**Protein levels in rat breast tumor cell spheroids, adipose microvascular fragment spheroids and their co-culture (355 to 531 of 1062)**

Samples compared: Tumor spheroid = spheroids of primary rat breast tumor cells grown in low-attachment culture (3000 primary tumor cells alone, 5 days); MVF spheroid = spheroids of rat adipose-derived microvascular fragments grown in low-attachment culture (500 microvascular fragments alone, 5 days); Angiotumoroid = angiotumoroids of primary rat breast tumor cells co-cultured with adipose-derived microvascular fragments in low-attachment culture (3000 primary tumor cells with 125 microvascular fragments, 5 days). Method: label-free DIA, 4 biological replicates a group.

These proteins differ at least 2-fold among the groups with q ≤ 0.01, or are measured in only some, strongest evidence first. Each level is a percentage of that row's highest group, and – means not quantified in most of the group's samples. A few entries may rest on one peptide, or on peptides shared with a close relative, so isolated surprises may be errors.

| symbol | Tumor spheroid | MVF spheroid | Angiotumoroid |
| --- | --- | --- | --- |
| Nlrx1 | 29 | 70 | 100 |
| Trim47 | 80 | 38 | 100 |
| Cct2 | 100 | 40 | 76 |
| Rhoq | 100 | 16 | 51 |
| Picalm | 34 | 100 | 59 |
| Ctps1 | 100 | 35 | 69 |
| Nfkb2 | 43 | 100 | 66 |
| Rcn2 | 100 | 39 | 51 |
| Nadk2 | 56 | 26 | 100 |
| Tmem30a | 49 | 36 | 100 |
| Enpp3 | 35 | 100 | 17 |
| Sqor | 64 | 100 | 36 |
| Farp1 | 38 | 100 | 47 |
| Marcks | 39 | 100 | 21 |
| H1-4 | 30 | 100 | 39 |
| P11517 | – | 100 | 29 |
| Ergic1 | 100 | 39 | 46 |
| Tspan9 | – | 100 | 26 |
| Adam9 | 37 | 100 | 39 |
| Ncl | 37 | 100 | 64 |
| Gnpnat1 | 27 | 100 | 76 |
| Mcm5 | 100 | 35 | 25 |
| Cd151 | 30 | 100 | 44 |
| Acadl | 39 | 100 | 97 |
| Sdf4 | 100 | 30 | 21 |
| Flnc | 100 | 35 | 47 |
| Cct4 | 100 | 41 | 79 |
| Pnpt1 | 64 | 37 | 100 |
| S100a6 | 100 | 34 | 52 |
| Bgn | 100 | 45 | 23 |
| Tagln2 | 100 | 42 | 28 |
| Itga8 | 100 | – | 25 |
| Pgghg | 36 | 100 | 48 |
| Vim | 100 | 23 | 35 |
| Lima1 | 100 | 86 | 38 |
| Akr1e2 | 28 | 42 | 100 |
| Epdr1 | 100 | 47 | 25 |
| Col4a3 | 38 | 100 | 23 |
| Uchl5 | 100 | 38 | 43 |
| Ckb | 100 | 64 | 29 |
| Sptan1 | 35 | 100 | 47 |
| Oga | 42 | 45 | 100 |
| Ptprc | – | 100 | 26 |
| Hm13 | 68 | 42 | 100 |
| Dph5 | 96 | 38 | 100 |
| Rras | 40 | 100 | 92 |
| Vrk1 | 100 | 37 | 46 |
| Lss | 99 | 41 | 100 |
| Adss | 100 | 39 | 90 |
| Ehd1 | 41 | 100 | 86 |
| Epb41l2 | 35 | 100 | 43 |
| Sf3b2 | 36 | 100 | 67 |
| Tomm40 | 29 | 67 | 100 |
| Cirbp | 46 | 100 | 38 |
| Derl1 | 37 | 95 | 100 |
| Cd68 | 28 | 100 | 45 |
| Atp6v0d1 | 38 | 79 | 100 |
| Col6a2 | 50 | 100 | 30 |
| Tcirg1 | 41 | 100 | 89 |
| Siae | – | 100 | 38 |
| Naxd | 35 | 100 | 84 |
| Mthfd1 | 100 | 38 | 52 |
| Ampd2 | 100 | 37 | 76 |
| S100a10 | 100 | 32 | 82 |
| Pdia4 | 46 | 61 | 100 |
| Gda | 50 | 100 | 36 |
| Glo1 | 89 | 40 | 100 |
| Acsf2 | 100 | 87 | 38 |
| Cacybp | 100 | 40 | 51 |
| Pdgfra | 29 | 100 | – |
| Smurf1 | 100 | 53 | 39 |
| Ugt1a7 | 30 | 100 | 30 |
| Ttc39b | 36 | 100 | 48 |
| Cd302 | – | 100 | 35 |
| LOC100910554 | 31 | 73 | 100 |
| Ezr | 100 | 39 | 76 |
| ENSRNOG00000068574 | 100 | 39 | 76 |
| Dnajc9 | 100 | 31 | 34 |
| Setd7 | 100 | 33 | 60 |
| Exog | 100 | 41 | 83 |
| Dnajb4 | 100 | 39 | 49 |
| Spp2 | 19 | 100 | 50 |
| Paics | 100 | 41 | 50 |
| Slc27a4 | 90 | 43 | 100 |
| Rap2c | 43 | 47 | 100 |
| Sfxn3 | 36 | 100 | 85 |
| Cd81 | 36 | 100 | 51 |
| Fdx1 | 63 | 100 | 30 |
| Anpep | 34 | 100 | 21 |
| Hdlbp | 41 | 100 | 75 |
| Epb41l3 | 48 | 100 | 38 |
| Nudt14 | 100 | 30 | 55 |
| Igfbp5 | 22 | 100 | 95 |
| ENSRNOG00000065195 | 100 | 37 | 64 |
| Snx24 | 100 | – | 20 |
| Cct5 | 100 | 43 | 82 |
| Tpcn1 | 29 | 72 | 100 |
| Gja1 | 100 | 37 | 26 |
| Hexb | 100 | 54 | 41 |
| Sart3 | 37 | 100 | 67 |
| Slc16a3 | 37 | 100 | 51 |
| Ghitm | 30 | 100 | 85 |
| Triobp | 100 | 29 | 59 |
| Rhob | 100 | 35 | 38 |
| Hk2 | 42 | 92 | 100 |
| Stxbp2 | 30 | 100 | 58 |
| Dnpep | 45 | 100 | 73 |
| Gnpda1 | 100 | 42 | 92 |
| Prkar2b | 37 | 100 | 88 |
| Dcxr | 39 | 100 | 34 |
| Sparc | 100 | 100 | 34 |
| Vwa8 | 36 | 57 | 100 |
| Rilpl1 | 100 | 38 | 50 |
| Gpx7 | 100 | 41 | 71 |
| Vcl | 100 | 60 | 37 |
| Gclc | 42 | 91 | 100 |
| Gstk1 | 41 | 40 | 100 |
| Kars1 | 100 | 42 | 73 |
| Dhodh | 43 | 78 | 100 |
| Aco1 | 100 | 45 | 52 |
| Tubgcp2 | 100 | 36 | 34 |
| Praf2 | 68 | 42 | 100 |
| Adprm | 30 | 100 | 96 |
| Hpcal1 | 100 | 45 | 92 |
| Add1 | 37 | 100 | 44 |
| Eif2b4 | 100 | 50 | 41 |
| Upp1 | 30 | 100 | 80 |
| Sh3bgrl3 | 100 | 38 | 57 |
| Cct8 | 100 | 46 | 84 |
| Pcolce | 100 | 33 | 27 |
| Masp1 | 100 | 28 | 36 |
| Ggcx | 36 | 100 | 73 |
| Tcp1 | 100 | 45 | 84 |
| Rpl38 | 100 | 46 | 62 |
| Col4a2 | 43 | 100 | 32 |
| Hdac1 | 34 | 100 | 74 |
| Myo1b | 43 | 100 | 55 |
| Niban1 | 82 | 42 | 100 |
| Htra1 | 39 | 100 | 47 |
| Fkbp9 | 97 | 100 | 39 |
| Sod3 | 31 | 100 | – |
| Cct6a | 100 | 45 | 86 |
| Lmo7 | 100 | – | 31 |
| Uhrf2 | 100 | 45 | 31 |
| Acot13 | 88 | 27 | 100 |
| Casp6 | 100 | 35 | 65 |
| Mcm3 | 100 | 24 | 22 |
| Bckdk | 38 | 41 | 100 |
| Cct3 | 100 | 44 | 81 |
| Ier3 | – | 31 | 100 |
| Ndrg1 | 35 | 100 | 70 |
| Opa3 | 28 | 59 | 100 |
| Hmgb3 | 100 | 41 | 83 |
| Mycbp | 41 | 100 | 83 |
| Col6a3 | 57 | 100 | 32 |
| Nqo1 | 33 | 54 | 100 |
| Pm20d1 | 32 | 100 | 43 |
| Mgp | – | 100 | 30 |
| Man2b1 | 54 | 100 | 37 |
| Sfxn1 | 32 | 55 | 100 |
| Prkra | 100 | 41 | 53 |
| Abhd4 | 36 | 100 | 89 |
| Aldh5a1 | 100 | 29 | 85 |
| Tspan4 | 32 | 100 | 34 |
| Ugdh | 42 | 100 | 75 |
| Col4a1 | 45 | 100 | 33 |
| Tmem230 | 53 | 36 | 100 |
| Cd276 | 100 | 51 | 38 |
| Gsn | 100 | 40 | 67 |
| Elp2 | 100 | 53 | 32 |
| Ttc34 | – | 100 | 29 |
| Fcer1g | – | 100 | 31 |
| Mpst | 100 | 88 | 43 |
| Gfer | 35 | 49 | 100 |
| Mest | 100 | 28 | 33 |
| Apbb1ip | 100 | 56 | 34 |
| Rnpep | 100 | 43 | 64 |